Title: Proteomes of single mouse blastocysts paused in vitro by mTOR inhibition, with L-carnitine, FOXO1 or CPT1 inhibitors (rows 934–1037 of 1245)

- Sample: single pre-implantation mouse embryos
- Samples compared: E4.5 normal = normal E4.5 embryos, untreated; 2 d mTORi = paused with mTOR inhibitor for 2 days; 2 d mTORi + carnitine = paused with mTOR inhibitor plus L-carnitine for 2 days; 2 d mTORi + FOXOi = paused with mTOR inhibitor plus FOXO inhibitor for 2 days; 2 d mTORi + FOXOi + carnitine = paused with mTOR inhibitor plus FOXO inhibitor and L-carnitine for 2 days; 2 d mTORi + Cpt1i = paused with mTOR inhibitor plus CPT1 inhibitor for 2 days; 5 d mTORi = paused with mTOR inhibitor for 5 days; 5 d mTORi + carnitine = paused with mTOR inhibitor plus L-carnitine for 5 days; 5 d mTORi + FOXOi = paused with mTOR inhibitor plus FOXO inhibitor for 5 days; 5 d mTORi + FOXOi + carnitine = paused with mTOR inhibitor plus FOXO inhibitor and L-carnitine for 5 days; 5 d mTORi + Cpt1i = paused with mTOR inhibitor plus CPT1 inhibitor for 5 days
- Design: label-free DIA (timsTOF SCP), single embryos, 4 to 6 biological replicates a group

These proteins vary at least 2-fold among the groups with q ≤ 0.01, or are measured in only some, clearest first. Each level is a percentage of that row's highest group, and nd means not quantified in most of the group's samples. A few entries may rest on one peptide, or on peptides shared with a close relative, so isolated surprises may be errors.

Gene	Description	E4.5 normal	2 d mTORi	2 d mTORi + carnitine	2 d mTORi + FOXOi	2 d mTORi + FOXOi + carnitine	2 d mTORi + Cpt1i	5 d mTORi	5 d mTORi + carnitine	5 d mTORi + FOXOi	5 d mTORi + FOXOi + carnitine	5 d mTORi + Cpt1i
Ipo7	Importin-7	100	88	76	85	68	69	75	64	61	54	49
Kyat3	Kynurenine--oxoglutarate transaminase 3	78	81	82	73	100	50	47	46	41	41	43
Epcam	Epithelial cell adhesion molecule	73	91	71	60	100	64	37	46	39	54	58
Toe1	Target of EGR1 protein 1	50	84	100	71	56	78	45	68	37	44	46
Gprc5a	Retinoic acid-induced protein 3	56	66	62	60	44	69	70	100	62	78	56
Dmgdh	Dimethylglycine dehydrogenase, mitochondrial	92	51	67	71	100	55	50	40	58	86	54
Bckdk	Branched-chain alpha-ketoacid dehydrogenase kinase	39	68	62	65	58	56	99	76	90	77	100
Pan2	PAN2-PAN3 deadenylation complex catalytic subunit Pan2	51	55	34	57	nd	nd	62	39	100	95	91
Khdc1a/Khdc1c	KH homology domain-containing protein 1A	74	79	87	100	100	80	46	75	53	66	59
Fam3a	Protein FAM3A	nd	59	nd	29	35	56	27	nd	100	91	nd
Rock2	Rho-associated protein kinase 2	82	71	67	59	48	79	96	82	70	91	100
Ado	2-aminoethanethiol dioxygenase	34	32	50	89	61	96	45	49	100	39	45
Pfn2	Profilin-2	100	63	65	71	73	69	53	50	34	60	54
Cnn2	Calponin-2	100	82	69	49	81	67	100	75	49	58	93
Rbm12b2	RNA-binding protein 12B-B	51	36	47	38	42	34	100	68	76	61	55
Gla	Alpha-galactosidase A	65	97	88	79	82	100	56	76	45	90	94
Abhd12	Lysophosphatidylserine lipase ABHD12	90	63	100	64	69	78	66	82	42	58	67
Pter	N-acetyltaurine hydrolase	47	73	52	44	46	58	68	95	56	75	100
Rex1bd	Required for excision 1-B domain-containing protein	59	49	42	64	55	34	93	71	100	51	69
Dock1	Dedicator of cytokinesis protein 1	57	65	56	59	45	54	97	84	82	100	74
Lcmt1	Leucine carboxyl methyltransferase 1	61	73	86	78	100	100	30	73	51	nd	nd
Arl1	ADP-ribosylation factor-like protein 1	52	51	52	32	59	67	100	82	54	70	62
Ldha	L-lactate dehydrogenase A chain	89	57	46	50	40	70	92	100	76	49	55
Eif4ebp1	Eukaryotic translation initiation factor 4E-binding protein 1	100	80	100	88	98	52	60	35	61	nd	nd
Rps25	Small ribosomal subunit protein eS25	39	72	86	100	91	94	45	47	48	39	44
Ube4a	Ubiquitin conjugation factor E4 A	53	75	87	92	100	61	47	63	74	73	51
Mrpl44	Large ribosomal subunit protein mL44	76	100	74	98	81	73	33	64	53	56	44
Slc27a1	Long-chain fatty acid transport protein 1	42	43	63	50	44	67	70	65	73	66	100
Pank3	Pantothenate kinase 3	40	50	56	57	90	76	33	70	59	67	100
Akr1e2	1,5-anhydro-D-fructose reductase	45	63	78	51	82	70	49	100	48	78	64
Mesd	LRP chaperone MESD	100	78	90	67	77	74	55	78	49	50	54
Ptk2	Focal adhesion kinase 1	49	64	53	57	62	71	61	60	66	76	100
Esd	S-formylglutathione hydrolase	66	100	88	86	88	98	50	61	59	49	53
Lgals1	Galectin-1	44	95	66	100	43	88	49	48	42	41	47
Myadm	Myeloid-associated differentiation marker	31	51	46	42	nd	50	100	99	38	65	75
Pex1	Peroxisomal ATPase PEX1	36	37	47	49	46	50	65	40	55	45	100
Pycr2	Pyrroline-5-carboxylate reductase 2	100	79	76	84	71	97	79	65	84	61	37
Txndc11	Thioredoxin domain-containing protein 11	29	34	31	31	51	30	100	79	nd	70	79
Pts	6-pyruvoyl tetrahydrobiopterin synthase	49	57	45	59	60	46	68	46	69	100	60
Gtpbp6	Putative GTP-binding protein 6	nd	nd	nd	100	nd	34	nd	nd	nd	nd	nd
Muc1	Mucin-1	nd	49	29	nd	nd	30	49	nd	44	50	100
Tln2	Talin 2	55	49	70	50	62	47	43	100	46	75	58
Mlf2	Myeloid leukemia factor 2	60	58	80	57	95	46	81	100	72	86	53
Cox6b1	Cytochrome c oxidase subunit 6B1	49	55	47	47	43	65	75	38	52	65	100
Plekhd1	Pleckstrin homology domain-containing family D member 1	53	80	45	46	40	85	79	50	66	59	100
Acsl6	Long-chain-fatty-acid--CoA ligase 6	50	100	77	84	92	87	74	51	34	82	79
Gpd1l	Glycerol-3-phosphate dehydrogenase 1-like protein	64	85	89	86	100	82	56	74	46	59	67
Acss2	Acetyl-coenzyme A synthetase, cytoplasmic	46	44	46	37	40	48	58	100	68	65	57
Ssh3	Protein phosphatase Slingshot homolog 3	nd	52	nd	nd	nd	43	88	30	100	68	58
Rpp25l	Ribonuclease P protein subunit p25-like protein	99	100	90	90	71	86	35	66	72	43	49
LRWD1	Leucine-rich repeat and WD repeat-containing protein 1	49	76	100	80	85	70	50	63	38	48	37
Supv3l1	ATP-dependent RNA helicase SUPV3L1, mitochondrial	67	61	68	78	100	67	49	46	86	75	66
Rock1	Rho-associated protein kinase 1	68	48	63	66	57	77	82	58	79	84	100
Napa	Alpha-soluble NSF attachment protein	75	82	94	88	100	84	49	96	69	79	66
Ppig	Peptidyl-prolyl cis-trans isomerase G	91	68	61	79	71	62	nd	75	29	54	100
Nlrx1	NLR family member X1	51	48	53	51	51	54	100	82	76	71	77
Prmt7	Protein arginine N-methyltransferase 7	89	62	100	54	97	80	49	73	64	86	58
Nlrp2	NACHT	100	58	56	63	66	65	33	49	55	62	45
Cps1	Carbamoyl-phosphate synthase [ammonia], mitochondrial	nd	65	43	nd	52	52	95	67	100	68	nd
Atr	Serine/threonine-protein kinase ATR	72	48	63	68	54	48	70	71	98	72	100
Brd8	Bromodomain-containing protein 8	60	46	44	82	82	59	51	67	100	99	54
Rps13	Small ribosomal subunit protein uS15	45	81	88	100	82	76	45	53	59	47	54
Eif2b1	Translation initiation factor eIF2B subunit alpha	72	72	94	100	87	85	43	44	56	61	61
Serpinb1a	Leukocyte elastase inhibitor A	49	66	78	71	100	78	38	64	62	31	38
A430005L14Rik	RIKEN cDNA A430005L14 gene	56	40	58	80	74	63	72	95	100	83	70
Eps8	Epidermal growth factor receptor kinase substrate 8	67	66	88	47	46	80	60	100	55	48	66
Lyn	Tyrosine-protein kinase Lyn	51	86	48	45	47	44	86	100	37	64	48
Ralbp1	RalA-binding protein 1	38	61	56	62	48	58	84	83	100	75	84
Acp5	Tartrate-resistant acid phosphatase type 5	100	53	48	53	41	75	51	nd	63	50	76
Ssh2	Protein phosphatase Slingshot homolog 2	nd	39	39	52	49	45	65	85	nd	76	100
Imp3	U3 small nucleolar ribonucleoprotein protein IMP3	100	68	56	75	54	72	59	42	64	42	61
Cdc42ep4	Cdc42 effector protein 4	65	56	54	49	37	60	74	87	75	60	100
Gstm2	Glutathione S-transferase Mu 2	43	91	100	58	92	76	64	64	34	56	42
Uap1	UDP-N-acetylhexosamine pyrophosphorylase	76	59	79	84	100	44	nd	33	67	44	nd
Prxl2b	Prostamide/prostaglandin F synthase	43	48	75	68	56	54	100	60	59	75	37
Sfxn2	Sideroflexin-2	nd	41	47	46	81	32	78	100	34	71	nd
Havcr1	Hepatitis A virus cellular receptor 1 homolog	54	51	47	44	41	44	75	45	67	100	98
Pygo2	Pygopus 2	78	38	48	40	59	52	86	77	100	73	100
Vat1	Synaptic vesicle membrane protein VAT-1 homolog	70	99	88	47	48	47	59	100	60	88	57
Akr1b1	Aldo-keto reductase family 1 member B1	79	86	87	84	90	100	48	86	64	75	72
Tmem102	Transmembrane protein 102	55	58	38	57	49	63	61	49	97	100	64
Gtpbp4	GTP-binding protein 4	74	54	66	100	69	59	50	47	56	43	53
Degs1	Sphingolipid delta(4)-desaturase DES1	80	100	68	62	68	71	36	47	55	33	51
Exog	Nuclease EXOG, mitochondrial	61	32	46	73	57	76	nd	nd	46	nd	100
Eola1	Protein EOLA1	67	41	51	76	95	66	63	62	94	100	85
Chd7	Chromodomain-helicase-DNA-binding protein 7	39	38	46	39	43	48	70	73	63	68	100
Acot7	Cytosolic acyl coenzyme A thioester hydrolase	100	54	62	83	91	55	62	64	82	79	42
Mrfap1	MORF4 family-associated protein 1	100	68	59	80	65	48	77	47	85	58	55
Commd9	COMM domain-containing protein 9	55	67	45	60	83	78	83	92	100	84	79
Mrpl11	Large ribosomal subunit protein uL11m	52	82	72	100	86	66	45	45	71	66	59
Csnk1e	Casein kinase I isoform epsilon	69	81	49	52	41	54	66	100	47	nd	57
Fmnl2	Formin-like protein 2	53	72	60	51	48	58	59	61	34	53	100
Trim71	E3 ubiquitin-protein ligase TRIM71	44	73	58	60	50	54	95	69	100	57	51
Ppic	Peptidyl-prolyl cis-trans isomerase C	67	59	100	60	94	95	89	89	51	50	43
Agps	Alkyldihydroxyacetonephosphate synthase, peroxisomal	55	58	80	66	69	67	50	62	59	59	100
Bcas3	BCAS3 microtubule associated cell migration factor	100	76	75	51	59	68	51	79	61	49	80
Atxn1	Ataxin-1	34	33	43	44	56	69	100	38	34	73	66
Anxa3	Annexin A3	53	36	41	56	32	43	56	100	52	61	67
Tmem9b	Transmembrane protein 9B	76	58	56	41	33	43	77	100	55	49	79
Arpc5l	Actin-related protein 2/3 complex subunit 5-like protein	62	68	46	82	65	66	54	61	98	100	92
Cdx2	Homeobox protein CDX-2	48	90	100	61	56	84	62	94	50	70	87
Mms19	MMS19 nucleotide excision repair protein homolog	48	58	59	70	49	53	90	nd	38	47	100
Fbp2	Fructose-1,6-bisphosphatase isozyme 2	61	45	67	59	74	45	53	100	45	61	50
Terf2ip	Telomeric repeat-binding factor 2-interacting protein 1	66	57	64	55	54	74	87	84	39	100	92